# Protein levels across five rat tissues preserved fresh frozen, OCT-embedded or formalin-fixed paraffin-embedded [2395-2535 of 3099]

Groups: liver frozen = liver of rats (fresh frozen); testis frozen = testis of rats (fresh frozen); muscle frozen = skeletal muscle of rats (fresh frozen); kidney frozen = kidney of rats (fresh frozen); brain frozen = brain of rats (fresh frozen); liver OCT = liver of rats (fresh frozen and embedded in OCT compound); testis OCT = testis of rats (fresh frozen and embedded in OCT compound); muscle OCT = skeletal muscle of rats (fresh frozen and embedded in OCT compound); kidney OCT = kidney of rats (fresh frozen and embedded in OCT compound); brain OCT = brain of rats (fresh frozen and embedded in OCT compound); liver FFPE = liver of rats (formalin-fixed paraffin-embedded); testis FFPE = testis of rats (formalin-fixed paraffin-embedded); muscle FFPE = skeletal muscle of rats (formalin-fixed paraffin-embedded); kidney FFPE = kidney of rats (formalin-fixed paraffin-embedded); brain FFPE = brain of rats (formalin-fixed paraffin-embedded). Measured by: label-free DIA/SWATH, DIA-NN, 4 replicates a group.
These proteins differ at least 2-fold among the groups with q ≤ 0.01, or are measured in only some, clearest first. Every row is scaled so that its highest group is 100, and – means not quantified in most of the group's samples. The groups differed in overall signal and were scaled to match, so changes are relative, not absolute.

gene name	protein id	liver frozen	testis frozen	muscle frozen	kidney frozen	brain frozen	liver OCT	testis OCT	muscle OCT	kidney OCT	brain OCT	liver FFPE	testis FFPE	muscle FFPE	kidney FFPE	brain FFPE
Erc2	Q8K3M6	–	20	–	–	51	–	29	–	–	100	–	–	–	36	43
Ppm1b	P35815	43	100	98	46	41	56	96	66	46	34	56	89	80	33	62
Fnta	Q04631	–	45	–	47	82	45	48	–	41	64	64	79	–	31	100
Itm2b	Q5XIE8	21	47	–	28	53	21	35	–	50	44	–	–	–	100	41
Ddi1	A0JPP7	36	51	–	30	–	41	45	–	20	–	100	68	–	–	33
Cend1	Q5FVI4	–	–	–	–	100	–	–	–	–	80	–	–	–	–	24
Slc26a1	P45380	32	–	–	78	–	78	–	–	70	–	100	–	–	53	–
Inppl1	Q9WVR3	–	48	–	24	35	–	52	100	20	24	–	66	–	–	–
Eif3e	Q641X8	59	78	27	45	39	54	72	38	49	44	58	100	50	54	43
H2ac18	P0CC09	16	–	–	33	14	70	100	23	89	–	33	25	–	70	23
Cadm2	Q1WIM2	–	–	–	–	73	–	–	–	–	100	–	–	–	–	33
Afg1l	Q32PX9	26	–	100	48	41	–	–	74	49	33	–	–	–	35	–
Tdo2	P21643	100	–	–	–	–	55	–	–	–	–	29	–	–	–	–
Pclo	Q9JKS6	52	13	46	100	42	54	–	38	28	60	–	–	–	–	42
Blmh	P70645	42	75	74	47	82	64	78	100	52	77	48	73	54	44	73
Eif1a	Q6VV72	82	100	–	45	46	57	88	–	61	66	58	74	–	44	–
Dnai2	Q66HC9	–	63	–	–	–	–	100	–	–	43	–	98	–	–	–
Prkaa1	P54645	44	17	–	57	78	59	24	–	73	59	69	–	–	100	87
Palmd	Q4KM62	100	–	–	–	12	65	–	–	–	32	70	–	–	–	–
Arfgap3	Q4KLN7	88	69	–	29	45	37	65	–	44	43	33	100	–	–	57
Npl	Q66H59	–	40	–	100	34	–	60	–	87	31	–	40	–	58	–
Cdk4	P35426	–	8	–	–	–	–	11	–	–	–	–	–	–	–	100
Slc4a10	Q80ZA5	–	–	–	–	29	–	–	–	–	82	–	–	–	–	100
Aip	Q5FWY5	39	46	–	55	78	36	50	52	58	74	45	58	60	60	100
Slc22a7	Q5RLM2	62	–	–	–	–	100	–	–	24	–	34	–	–	–	–
Pfkfb2	Q9JJH5	100	84	–	33	41	99	79	–	35	48	47	61	–	51	28
Src	Q9WUD9	–	54	–	44	64	–	65	–	33	100	–	72	–	43	100
F9	P16296	33	22	–	55	–	82	55	–	100	–	45	35	–	42	–
Vcam1	P29534	–	100	–	24	67	–	67	–	47	94	–	67	–	69	52
Kif27	Q7M6Z5	–	63	–	28	32	–	60	–	37	–	–	34	–	100	–
Katnal1	Q5XIK7	–	100	–	–	50	–	95	–	–	46	–	75	–	–	28
Pf4	P06765	100	17	–	–	–	61	15	–	29	–	–	–	–	–	–
Tm9sf2	Q66HG5	78	90	–	55	44	71	100	–	44	38	39	60	–	36	–
Farp1	F1LYQ8	20	–	–	47	79	34	–	–	46	100	30	–	–	28	71
Rabep1	O35550	32	45	–	–	98	24	32	–	–	100	–	46	–	–	67
Dcps	Q8K4F7	37	54	63	64	66	41	65	–	41	62	66	100	68	70	99
Sec11a	P42667	42	45	–	29	–	93	73	–	33	35	100	72	–	26	31
Aasdhppt	B2RYJ4	34	50	–	100	–	33	46	–	78	81	43	55	–	–	–
Nudt21	Q4KM65	30	76	–	42	43	40	72	49	38	44	64	100	–	54	58
Ecm1	Q62894	35	30	–	49	–	61	37	–	46	–	74	40	100	61	–
Srr	Q76EQ0	62	27	–	23	55	79	–	–	25	100	42	–	–	–	33
Klc4	Q5PQM2	45	60	–	67	43	46	46	–	69	40	58	28	–	100	31
Slc1a1	P51907	–	–	–	70	29	–	–	–	100	22	–	–	–	68	–
Snrpc	D3ZCL3	43	90	100	38	26	39	84	–	30	29	20	51	–	–	31
Ilkap	Q9Z1Z6	32	85	–	62	–	46	83	–	44	–	77	71	–	45	100
Slc24a2	O54701	–	–	–	–	78	–	–	–	–	100	–	–	–	–	19
Serpind1	Q64268	97	55	–	37	–	54	73	–	38	30	44	80	–	100	–
Pdcd6	G3V7W1	40	73	–	63	95	73	86	49	84	100	58	100	–	82	100
Slc44a2	B4F795	–	19	–	25	69	–	–	–	30	100	–	–	–	–	–
Ago2	Q9QZ81	31	27	100	28	37	22	30	61	49	41	47	44	–	52	66
Mep1b	P28826	–	–	–	28	–	–	–	–	54	–	–	–	–	100	–
Cavin4	B1PRL5	–	–	100	–	–	–	–	69	–	–	–	–	24	–	–
Vps50	F1LSG8	–	24	–	35	77	–	34	–	40	100	–	65	–	–	57
Thbs4	P49744	–	14	100	13	–	–	–	–	–	–	–	–	–	–	–
Kcnj10	P49655	–	–	–	20	100	–	–	–	21	53	–	–	–	–	76
Fmr1	Q80WE1	32	53	–	33	20	40	39	–	37	29	50	83	–	100	91
Usp10	Q3KR59	47	36	46	77	47	36	35	–	82	56	70	78	–	100	87
Cdc123	Q62834	72	79	–	18	–	31	100	–	18	–	–	–	–	–	–
Asah1	Q6P7S1	85	85	36	100	97	46	94	38	96	90	54	78	–	90	97
Niban2	B4F7E8	–	41	–	64	51	–	41	–	96	64	–	56	–	100	86
Coq10b	Q5I0I9	–	–	–	67	–	47	17	–	58	–	72	45	–	100	–
Dnajc10	Q498R3	24	63	–	36	37	–	62	–	28	40	35	100	–	44	35
Csk	P32577	60	36	–	35	50	65	31	–	39	31	100	32	–	46	61
Pafah2	P83006	–	65	–	83	–	–	61	–	86	–	31	96	–	100	–
Plrg1	Q9WUC8	50	68	–	–	–	26	68	–	27	38	43	100	–	48	71
Slco1a4	O35913	39	–	–	–	–	100	–	–	–	–	29	–	–	–	–
Rabep2	Q62835	24	62	–	37	28	27	71	–	37	25	41	100	–	50	23
Impa2	Q8CIN7	–	–	100	95	–	24	–	–	75	30	23	–	–	79	–
Naa11	Q4V8K3	36	81	–	33	42	39	67	–	32	40	21	100	–	–	53
Rab34	Q5U1Y1	–	29	–	100	56	–	42	–	83	53	–	24	–	38	–
Cfap20	Q499T7	–	42	–	–	–	–	100	–	–	–	–	45	–	–	–
Cdk17	O35831	–	58	–	–	28	–	87	–	–	50	–	100	–	–	–
Pfdn2	B0BN18	44	85	100	70	95	42	78	81	58	75	41	45	58	40	57
Smarca4	Q8K1P7	28	70	–	61	68	44	69	–	53	50	–	67	–	42	100
Wipf3	Q9Z0G8	–	30	–	–	68	–	31	–	–	100	–	25	–	–	26
Cacng8	Q8VHW5	–	–	–	–	27	–	–	–	–	100	–	–	–	–	46
Pam	P14925	–	–	–	14	97	–	–	–	–	100	–	–	–	–	–
Rps27	Q71TY3	100	50	37	62	45	74	57	22	53	50	29	32	33	26	29
Cxxc5	Q5XIQ3	–	–	28	–	–	–	–	–	–	15	–	–	100	–	–
Ptp4a1	Q78EG7	–	39	–	89	90	32	53	–	85	100	–	40	–	40	–
Trpv4	Q9ERZ8	22	20	–	44	94	–	–	–	32	100	–	–	–	51	84
Pitpnb	P53812	100	20	–	52	44	62	18	89	37	42	38	–	–	–	20
Bsnd	Q8R2H3	–	–	–	92	–	–	–	–	100	–	–	–	–	45	–
Yme1l1	Q925S8	77	25	–	100	46	73	35	–	76	42	–	–	–	–	–
Mug2	Q6IE52	57	47	–	22	–	100	43	–	–	–	64	–	–	–	–
Myl12b/Myl9	P18666	32	32	–	56	76	62	66	–	100	74	–	23	–	–	–
Plppr4	Q7TMB7	–	16	–	–	34	–	14	–	–	100	–	–	–	–	–
Abat	P50554	26	18	–	33	100	35	17	–	24	45	25	13	–	16	56
Stat3	P52631	100	31	–	49	47	66	34	–	62	38	47	–	–	74	64
Stx8	Q9Z2Q7	39	40	–	88	82	43	62	–	59	100	–	–	–	–	26
Nudt4	Q99MY2	22	94	–	39	85	42	80	–	39	78	24	100	–	46	38
Pak2	Q64303	60	66	37	72	100	52	62	59	80	82	56	55	–	54	89
Strada	Q7TNZ6	–	81	–	–	41	–	85	–	–	42	–	100	–	–	–
Dus3l	Q3KRC5	38	100	–	40	–	45	71	–	39	–	56	97	–	36	–
Arhgap29	Q5PQJ5	–	71	–	28	–	30	100	–	–	–	–	86	–	–	–
Nubp1	Q5I0L4	89	100	–	74	30	86	92	–	87	–	38	–	–	–	–
Golga5	Q3ZU82	24	29	–	27	–	24	35	100	30	27	20	54	–	44	26
Eif2s3y/Eif2s3	C9WPN6	97	100	71	57	41	67	88	62	55	40	83	74	63	45	41
Magi2	O88382	–	64	–	26	59	–	26	–	19	73	–	–	–	–	100
Tap1	P36370	100	18	–	–	–	–	–	–	–	–	–	–	–	–	–
Eif3c	B5DFC8	77	95	49	69	51	78	100	46	61	57	92	97	41	57	50
Tnr	Q05546	–	–	–	–	56	–	–	–	–	64	–	–	–	–	100
Adam1	P70505	–	76	–	–	–	21	56	–	–	–	–	100	–	–	–
Pmpca	P20069	48	67	48	72	40	79	75	62	67	45	100	77	40	72	43
Oga	Q8VIJ5	46	50	40	44	82	52	42	–	37	100	43	46	–	93	88
Farsa	Q505J8	74	73	44	71	45	67	69	74	63	35	79	83	100	72	63
Slc30a1	Q62720	100	56	–	48	93	52	34	–	58	93	50	49	–	–	60
Rasa1	P50904	–	85	–	28	78	28	97	–	45	100	–	83	–	–	57
Synpr	P22831	–	–	–	–	28	–	–	–	–	100	–	–	–	–	25
A1bg	Q9EPH1	100	–	36	–	23	–	–	–	–	–	–	–	–	–	–
Umod	P27590	–	–	–	29	–	–	–	–	38	–	–	–	–	100	–
Gabrg2	P18508	–	–	–	–	66	–	–	–	–	100	–	–	–	–	26
Dpep3	Q5U2X4	–	37	–	–	–	–	47	–	–	–	–	100	–	–	–
Hpcal4	P35332	–	–	–	–	41	–	–	–	–	100	–	–	–	–	17
Vps28	B5DEN9	–	30	–	22	34	–	30	–	–	40	55	79	74	46	100
Rars1	P40329	70	100	66	55	46	66	99	81	61	47	70	95	69	55	47
Arl2	O08697	42	47	–	51	93	35	41	–	46	91	72	81	–	50	100
Cacna2d2	Q8CFG6	–	–	–	–	77	–	–	–	–	29	–	–	–	–	100
Gria3	P19492	–	–	–	–	30	–	–	–	–	100	–	–	–	–	72
Kif21b	F1M5N7	9	15	–	100	8	–	33	–	86	11	–	10	–	13	25
Sorbs2	O35413	77	79	67	63	31	83	64	–	60	100	91	72	–	86	61
Apoc4	P55797	100	–	–	–	13	31	–	–	–	–	45	–	–	–	–
Kmo	O88867	45	–	–	60	–	100	–	–	68	–	96	–	–	62	–
Mrpl3	P18665	–	45	100	66	40	–	19	–	49	–	–	–	–	–	–
Mpz	P06907	–	–	90	–	–	–	–	100	–	–	–	–	17	–	–
Mapk8/Mapk10	P49185	–	–	–	–	87	–	–	–	–	100	–	21	–	–	32
Syn1	P09951	–	–	–	–	59	–	–	–	–	100	–	–	–	–	34
P33monox	Q5U2R6	–	18	–	95	56	–	–	–	100	77	–	–	–	48	–
Srgap2	D4A208	26	23	–	27	76	24	30	–	20	100	–	–	–	–	66
Gmfg	Q80T18	28	99	–	–	–	–	100	–	40	–	–	73	–	–	–
Cntn2	P22063	–	–	–	–	75	–	–	–	–	47	–	–	–	–	100
Csdc2	Q63430	–	21	–	–	100	–	16	–	–	17	–	16	–	–	47
Ptgr2	Q5BK81	38	45	100	57	44	45	41	51	51	32	49	33	47	42	41
Aurkb	O55099	27	–	–	85	59	100	–	–	55	86	87	–	–	–	41
Eif3d	Q6AYK8	77	100	55	46	36	64	87	61	44	47	73	82	65	50	50
Csde1	P18395	55	93	99	71	89	51	91	–	66	100	52	79	–	36	76
Mettl26	Q497C3	50	48	–	71	–	69	40	–	64	–	100	35	–	75	–
Asgr2	P08290	100	–	–	–	–	45	–	–	–	–	24	–	–	–	–
Arfip2	Q6AY65	–	–	–	18	63	–	–	–	–	81	–	–	–	–	100
Arhgap17	Q99N37	37	71	33	100	–	35	62	–	94	–	37	34	–	56	35
Cspg5	Q9ERQ6	–	–	–	–	45	–	–	–	–	94	–	–	–	–	100